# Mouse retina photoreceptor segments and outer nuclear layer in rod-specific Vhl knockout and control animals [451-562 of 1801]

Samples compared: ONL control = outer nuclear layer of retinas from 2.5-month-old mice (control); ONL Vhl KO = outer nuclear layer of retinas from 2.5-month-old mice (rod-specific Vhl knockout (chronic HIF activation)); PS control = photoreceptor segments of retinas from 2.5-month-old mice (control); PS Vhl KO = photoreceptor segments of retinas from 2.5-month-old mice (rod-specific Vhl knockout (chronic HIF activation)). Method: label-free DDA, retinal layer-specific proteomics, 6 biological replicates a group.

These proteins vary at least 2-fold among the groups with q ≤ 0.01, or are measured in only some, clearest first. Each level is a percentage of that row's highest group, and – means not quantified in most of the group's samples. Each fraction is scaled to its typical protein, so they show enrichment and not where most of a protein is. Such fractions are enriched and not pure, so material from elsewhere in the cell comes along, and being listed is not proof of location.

Fatty acid-binding protein, heart (Fabp3) [P11404] | ONL control = 100, ONL Vhl KO = 98, PS control = 11, PS Vhl KO = 8
Cytochrome b-c1 complex subunit 9 (Uqcr10) [Q8R1I1] | ONL control = 6, ONL Vhl KO = 6, PS control = 100, PS Vhl KO = 58
Structural maintenance of chromosomes protein 1A (Smc1a) [Q9CU62] | ONL control = 86, ONL Vhl KO = 100, PS control = 21, PS Vhl KO = 19
Transcriptional repressor p66 alpha (Gatad2a) [Q8CHY6] | ONL control = 92, ONL Vhl KO = 100, PS control = 14, PS Vhl KO = 17
Medium-chain specific acyl-CoA dehydrogenase, mitochondrial (Acadm) [P45952] | ONL control = 21, ONL Vhl KO = 17, PS control = 98, PS Vhl KO = 100
Cysteine desulfurase (Nfs1) [Q9Z1J3] | ONL control = 8, ONL Vhl KO = 9, PS control = 94, PS Vhl KO = 100
Creatine kinase U-type, mitochondrial (Ckmt1) [P30275] | ONL control = 14, ONL Vhl KO = 16, PS control = 100, PS Vhl KO = 89
Peptidyl-prolyl cis-trans isomerase E (Ppie) [Q9QZH3] | ONL control = 100, ONL Vhl KO = 86, PS control = 12, PS Vhl KO = 11
Beta-catenin-like protein 1 (Ctnnbl1) [Q9CWL8] | ONL control = 84, ONL Vhl KO = 100, PS control = 11, PS Vhl KO = 6
Enoyl-[acyl-carrier-protein] reductase, mitochondrial (Mecr) [Q9DCS3] | ONL control = 15, ONL Vhl KO = 11, PS control = 100, PS Vhl KO = 79
NADH dehydrogenase [ubiquinone] iron-sulfur protein 5 (Ndufs5) [Q99LY9] | ONL control = 12, ONL Vhl KO = 13, PS control = 98, PS Vhl KO = 100
Apoptosis inhibitor 5 (Api5) [O35841] | ONL control = 79, ONL Vhl KO = 100, PS control = 15, PS Vhl KO = 13
Pyruvate dehydrogenase E1 component subunit alpha, somatic form, mitochondrial (Pdha1) [P35486] | ONL control = 24, ONL Vhl KO = 17, PS control = 100, PS Vhl KO = 94
Valine--tRNA ligase (Vars1) [Q9Z1Q9] | ONL control = 15, ONL Vhl KO = 15, PS control = 72, PS Vhl KO = 100
Pleckstrin homology domain-containing family B member 1 (Plekhb1) [Q9QYE9] | ONL control = 15, ONL Vhl KO = 17, PS control = 84, PS Vhl KO = 100
Histone H2A type 3 (H2ac25) [Q8BFU2] | ONL control = 74, ONL Vhl KO = 100, PS control = 12, PS Vhl KO = 6
Heterogeneous nuclear ribonucleoprotein D-like (Hnrnpdl) [Q9Z130] | ONL control = 100, ONL Vhl KO = 84, PS control = 16, PS Vhl KO = 14
Integrin-linked kinase-associated serine/threonine phosphatase 2C (Ilkap) [Q8R0F6] | ONL control = 100, ONL Vhl KO = 94, PS control = 12, PS Vhl KO = 12
Hexokinase-2 (Hk2) [O08528] | ONL control = 17, ONL Vhl KO = 19, PS control = 94, PS Vhl KO = 100
Hepatoma-derived growth factor-related protein 2 (Hdgfl2) [Q3UMU9] | ONL control = 98, ONL Vhl KO = 100, PS control = 7, PS Vhl KO = 10
Heterogeneous nuclear ribonucleoprotein A0 (Hnrnpa0) [Q9CX86] | ONL control = 100, ONL Vhl KO = 88, PS control = 14, PS Vhl KO = 13
Serrate RNA effector molecule homolog (Srrt) [Q99MR6] | ONL control = 100, ONL Vhl KO = 100, PS control = 15, PS Vhl KO = 15
Zinc finger CCCH domain-containing protein 14 (Zc3h14) [Q8BJ05] | ONL control = 94, ONL Vhl KO = 100, PS control = 14, PS Vhl KO = 7
A-kinase anchor protein 1, mitochondrial (Akap1) [O08715] | ONL control = 9, ONL Vhl KO = –, PS control = 98, PS Vhl KO = 100
Heterogeneous nuclear ribonucleoprotein L (Hnrnpl) [Q8R081] | ONL control = 97, ONL Vhl KO = 100, PS control = 17, PS Vhl KO = 14
ATP-dependent zinc metalloprotease YME1L1 (Yme1l1) [O88967] | ONL control = 13, ONL Vhl KO = 7, PS control = 100, PS Vhl KO = 88
Ribosome biogenesis regulatory protein homolog (Rrs1) [Q9CYH6] | ONL control = 100, ONL Vhl KO = 75, PS control = –, PS Vhl KO = 6
Cleavage and polyadenylation specificity factor subunit 7 (Cpsf7) [Q8BTV2] | ONL control = 75, ONL Vhl KO = 100, PS control = 10, PS Vhl KO = 5
Lysophosphatidic acid phosphatase type 6 (Acp6) [Q8BP40] | ONL control = 23, ONL Vhl KO = 16, PS control = 100, PS Vhl KO = 88
Serine/arginine-rich splicing factor 7 (Srsf7) [Q8BL97] | ONL control = 100, ONL Vhl KO = 87, PS control = 14, PS Vhl KO = 17
Mitofusin-2 (Mfn2) [Q80U63] | ONL control = 81, ONL Vhl KO = 100, PS control = 14, PS Vhl KO = 15
Septin-8 (Septin8) [Q8CHH9] | ONL control = 94, ONL Vhl KO = 100, PS control = 21, PS Vhl KO = 16
Sideroflexin-5 (Sfxn5) [Q925N0] | ONL control = 80, ONL Vhl KO = 100, PS control = 14, PS Vhl KO = 10
High mobility group nucleosome-binding domain-containing protein 5 (Hmgn5) [Q9JL35] | ONL control = 100, ONL Vhl KO = 93, PS control = 12, PS Vhl KO = 15
Probable leucine--tRNA ligase, mitochondrial (Lars2) [Q8VDC0] | ONL control = 11, ONL Vhl KO = 13, PS control = 77, PS Vhl KO = 100
Transformer-2 protein homolog alpha (Tra2a) [Q6PFR5] | ONL control = 100, ONL Vhl KO = 90, PS control = 15, PS Vhl KO = 13
Hemoglobin subunit beta-1 (Hbb-b1) [P02088] | ONL control = 72, ONL Vhl KO = 100, PS control = 4, PS Vhl KO = 5
Probable ATP-dependent RNA helicase DDX5 (Ddx5) [Q61656] | ONL control = 100, ONL Vhl KO = 96, PS control = 15, PS Vhl KO = 13
ATP-dependent RNA helicase DDX50 (Ddx50) [Q99MJ9] | ONL control = 100, ONL Vhl KO = 69, PS control = 6, PS Vhl KO = –
Serine/arginine-rich splicing factor 1 (Srsf1) [Q6PDM2] | ONL control = 96, ONL Vhl KO = 100, PS control = 14, PS Vhl KO = 15
Solute carrier family 25 member 33 (Slc25a33) [Q3TZX3] | ONL control = 11, ONL Vhl KO = 10, PS control = 100, PS Vhl KO = 92
PHD finger-like domain-containing protein 5A (Phf5a) [P83870] | ONL control = 89, ONL Vhl KO = 100, PS control = 10, PS Vhl KO = 13
Chromatin target of PRMT1 protein (Chtop) [Q9CY57] | ONL control = 24, ONL Vhl KO = 100, PS control = 2, PS Vhl KO = 2
Serine/arginine-rich splicing factor 10 (Srsf10) [Q9R0U0] | ONL control = 100, ONL Vhl KO = 96, PS control = 11, PS Vhl KO = 11
U5 small nuclear ribonucleoprotein 40 kDa protein (Snrnp40) [Q6PE01] | ONL control = 91, ONL Vhl KO = 100, PS control = 16, PS Vhl KO = 16
Small ribosomal subunit protein mS39 (Ptcd3) [Q14C51] | ONL control = 17, ONL Vhl KO = 12, PS control = 100, PS Vhl KO = 84
Protein 4.1 (Epb41) [P48193] | ONL control = 96, ONL Vhl KO = 100, PS control = 17, PS Vhl KO = 19
H2B.U histone 2 (H2bu2) [Q9D2U9] | ONL control = 91, ONL Vhl KO = 100, PS control = 8, PS Vhl KO = 12
Telomerase RNA component interacting RNase (Trir) [Q9D735] | ONL control = 76, ONL Vhl KO = 100, PS control = 7, PS Vhl KO = –
Sister chromatid cohesion protein PDS5 homolog B (Pds5b) [Q4VA53] | ONL control = 100, ONL Vhl KO = 99, PS control = 15, PS Vhl KO = 16
Myocyte-specific enhancer factor 2D (Mef2d) [Q63943] | ONL control = 73, ONL Vhl KO = 100, PS control = 14, PS Vhl KO = 11
Mitochondrial chaperone BCS1 (Bcs1l) [Q9CZP5] | ONL control = 20, ONL Vhl KO = 12, PS control = 100, PS Vhl KO = 82
Sterile alpha motif domain-containing protein 7 (Samd7) [Q8C8Y5] | ONL control = 88, ONL Vhl KO = 100, PS control = 12, PS Vhl KO = 12
Oxaloacetate tautomerase FAHD1, mitochondrial (Fahd1) [Q8R0F8] | ONL control = 13, ONL Vhl KO = 12, PS control = 100, PS Vhl KO = 79
Mitochondrial adenyl nucleotide antiporter SLC25A25 (Slc25a25) [A2ASZ8] | ONL control = 19, ONL Vhl KO = 12, PS control = 100, PS Vhl KO = 95
Histone-lysine N-methyltransferase KMT5C (Kmt5c) [Q6Q783] | ONL control = 93, ONL Vhl KO = 100, PS control = –, PS Vhl KO = 9
Polymerase delta-interacting protein 2 (Poldip2) [Q91VA6] | ONL control = 10, ONL Vhl KO = –, PS control = 100, PS Vhl KO = 92
Bromodomain-containing protein 3 (Brd3) [Q8K2F0] | ONL control = 100, ONL Vhl KO = 99, PS control = 14, PS Vhl KO = 15
Isochorismatase domain-containing protein 2A (Isoc2a) [P85094] | ONL control = 11, ONL Vhl KO = 8, PS control = 100, PS Vhl KO = 50
Nucleolar transcription factor 1 (Ubtf) [P25976] | ONL control = 100, ONL Vhl KO = 99, PS control = 18, PS Vhl KO = 16
E3 ubiquitin-protein ligase BRE1B (Rnf40) [Q3U319] | ONL control = 65, ONL Vhl KO = 100, PS control = 6, PS Vhl KO = 10
Protein MGARP (Mgarp) [Q8VI64] | ONL control = 20, ONL Vhl KO = 17, PS control = 79, PS Vhl KO = 100
Exosome complex component 10 (Exosc10) [P56960] | ONL control = 100, ONL Vhl KO = 99, PS control = 21, PS Vhl KO = 8
Guanine nucleotide-binding protein G(I)/G(S)/G(T) subunit beta-3 (Gnb3) [Q61011] | ONL control = 16, ONL Vhl KO = 18, PS control = 81, PS Vhl KO = 100
Putative hydrolase DDAH2 (Ddah2) [Q99LD8] | ONL control = 73, ONL Vhl KO = 100, PS control = 15, PS Vhl KO = 14
cAMP-dependent protein kinase type II-beta regulatory subunit (Prkar2b) [P31324] | ONL control = 100, ONL Vhl KO = 99, PS control = 16, PS Vhl KO = 13
V-type proton ATPase subunit S1 (Atp6ap1) [Q9R1Q9] | ONL control = 100, ONL Vhl KO = 91, PS control = 15, PS Vhl KO = 18
Citrate synthase, mitochondrial (Cs) [Q9CZU6] | ONL control = 14, ONL Vhl KO = 17, PS control = 100, PS Vhl KO = 76
Succinyl-CoA:3-ketoacid coenzyme A transferase 1, mitochondrial (Oxct1) [Q9D0K2] | ONL control = 24, ONL Vhl KO = 21, PS control = 100, PS Vhl KO = 99
C-terminal-binding protein 2 (Ctbp2) [P56546] | ONL control = 100, ONL Vhl KO = 87, PS control = 14, PS Vhl KO = 9
Vimentin (Vim) [P20152] | ONL control = 74, ONL Vhl KO = 100, PS control = 11, PS Vhl KO = 10
E3 SUMO-protein ligase RanBP2 (Ranbp2) [Q9ERU9] | ONL control = 100, ONL Vhl KO = 98, PS control = 21, PS Vhl KO = 18
Eukaryotic initiation factor 4A-III (Eif4a3) [Q91VC3] | ONL control = 76, ONL Vhl KO = 100, PS control = 19, PS Vhl KO = 19
Pyruvate dehydrogenase protein X component, mitochondrial (Pdhx) [Q8BKZ9] | ONL control = 21, ONL Vhl KO = 21, PS control = 100, PS Vhl KO = 98
SH2B adapter protein 1 (Sh2b1) [Q91ZM2] | ONL control = 13, ONL Vhl KO = 15, PS control = 77, PS Vhl KO = 100
Catenin alpha-2 (Ctnna2) [Q61301] | ONL control = 100, ONL Vhl KO = 62, PS control = 24, PS Vhl KO = 6
Glycogenin-1 (Gyg1) [Q9R062] | ONL control = 83, ONL Vhl KO = 100, PS control = 9, PS Vhl KO = 12
NADH dehydrogenase [ubiquinone] 1 beta subcomplex subunit 8, mitochondrial (Ndufb8) [Q9D6J5] | ONL control = 12, ONL Vhl KO = 12, PS control = 94, PS Vhl KO = 100
Putative adenosylhomocysteinase 3 (Ahcyl2) [Q68FL4] | ONL control = 64, ONL Vhl KO = 100, PS control = 8, PS Vhl KO = 4
Methylglutaconyl-CoA hydratase, mitochondrial (Auh) [Q9JLZ3] | ONL control = 10, ONL Vhl KO = 13, PS control = 100, PS Vhl KO = 77
Hephaestin (Heph) [Q9Z0Z4] | ONL control = 100, ONL Vhl KO = 91, PS control = 16, PS Vhl KO = 7
ATP-dependent RNA helicase DDX39A (Ddx39a) [Q8VDW0] | ONL control = 100, ONL Vhl KO = 90, PS control = 13, PS Vhl KO = 11
X-ray repair cross-complementing protein 5 (Xrcc5) [P27641] | ONL control = 100, ONL Vhl KO = 99, PS control = 11, PS Vhl KO = 13
Tyrosine-protein phosphatase non-receptor type 2 (Ptpn2) [Q06180] | ONL control = 90, ONL Vhl KO = 100, PS control = 14, PS Vhl KO = 15
Telomeric repeat-binding factor 2 (Terf2) [O35144] | ONL control = 100, ONL Vhl KO = 96, PS control = 7, PS Vhl KO = 11
Soluble lamin-associated protein of 75 kDa (Fam169a) [Q5XG69] | ONL control = 95, ONL Vhl KO = 100, PS control = 14, PS Vhl KO = 14
Histone deacetylase 2 (Hdac2) [P70288] | ONL control = 100, ONL Vhl KO = 78, PS control = 15, PS Vhl KO = 12
Catenin alpha-1 (Ctnna1) [P26231] | ONL control = 89, ONL Vhl KO = 100, PS control = 14, PS Vhl KO = 12
Zinc finger matrin-type protein 2 (Zmat2) [Q9CPW7] | ONL control = 93, ONL Vhl KO = 100, PS control = 14, PS Vhl KO = 16
AFG1-like ATPase (Afg1l) [Q3V384] | ONL control = 15, ONL Vhl KO = 18, PS control = 100, PS Vhl KO = 80
UAP56-interacting factor (Fyttd1) [Q91Z49] | ONL control = 90, ONL Vhl KO = 100, PS control = 7, PS Vhl KO = –
Propionyl-CoA carboxylase beta chain, mitochondrial (Pccb) [Q99MN9] | ONL control = 12, ONL Vhl KO = 10, PS control = 100, PS Vhl KO = 92
Heterogeneous nuclear ribonucleoprotein K (Hnrnpk) [P61979] | ONL control = 100, ONL Vhl KO = 95, PS control = 20, PS Vhl KO = 19
Sorbin and SH3 domain-containing protein 2 (Sorbs2) [Q3UTJ2] | ONL control = 100, ONL Vhl KO = 85, PS control = 12, PS Vhl KO = 11
Histone-binding protein RBBP4 (Rbbp4) [Q60972] | ONL control = 100, ONL Vhl KO = 84, PS control = 15, PS Vhl KO = 13
Tyrosine--tRNA ligase, mitochondrial (Yars2) [Q8BYL4] | ONL control = 21, ONL Vhl KO = 7, PS control = 100, PS Vhl KO = 68
Adenylate kinase 4, mitochondrial (Ak4) [Q9WUR9] | ONL control = 10, ONL Vhl KO = 13, PS control = 84, PS Vhl KO = 100
SURP and G-patch domain-containing protein 2 (Sugp2) [Q8CH09] | ONL control = 100, ONL Vhl KO = 97, PS control = 15, PS Vhl KO = 15
Pescadillo homolog (Pes1) [Q9EQ61] | ONL control = 93, ONL Vhl KO = 100, PS control = 13, PS Vhl KO = 22
Heterogeneous nuclear ribonucleoprotein A/B (Hnrnpab) [Q99020] | ONL control = 100, ONL Vhl KO = 84, PS control = 17, PS Vhl KO = 15
Cell division cycle and apoptosis regulator protein 1 (Ccar1) [Q8CH18] | ONL control = 99, ONL Vhl KO = 100, PS control = 12, PS Vhl KO = 9
Bifunctional polynucleotide phosphatase/kinase (Pnkp) [Q9JLV6] | ONL control = 100, ONL Vhl KO = 99, PS control = 14, PS Vhl KO = 20
Ran GTPase-activating protein 1 (Rangap1) [P46061] | ONL control = 97, ONL Vhl KO = 100, PS control = 22, PS Vhl KO = 16
NADH-ubiquinone oxidoreductase chain 5 (Mtnd5) [P03921] | ONL control = 19, ONL Vhl KO = 23, PS control = 93, PS Vhl KO = 100
Nuclear autoantigenic sperm protein (Nasp) [Q99MD9] | ONL control = 96, ONL Vhl KO = 100, PS control = 12, PS Vhl KO = 17
Interleukin enhancer-binding factor 2 (Ilf2) [Q9CXY6] | ONL control = 100, ONL Vhl KO = 92, PS control = 18, PS Vhl KO = 15
Alsin (Als2) [Q920R0] | ONL control = 12, ONL Vhl KO = 22, PS control = 100, PS Vhl KO = 100
Heat shock protein 75 kDa, mitochondrial (Trap1) [Q9CQN1] | ONL control = 23, ONL Vhl KO = 24, PS control = 93, PS Vhl KO = 100
Armadillo repeat-containing protein 10 (Armc10) [Q9D0L7] | ONL control = –, ONL Vhl KO = 6, PS control = 100, PS Vhl KO = 81
Zinc finger protein RFP (Trim27) [Q62158] | ONL control = 100, ONL Vhl KO = 57, PS control = 8, PS Vhl KO = 7
U5 small nuclear ribonucleoprotein 200 kDa helicase (Snrnp200) [Q6P4T2] | ONL control = 96, ONL Vhl KO = 100, PS control = 22, PS Vhl KO = 18
Myc-associated zinc finger protein (Maz) [P56671] | ONL control = 89, ONL Vhl KO = 100, PS control = 8, PS Vhl KO = 7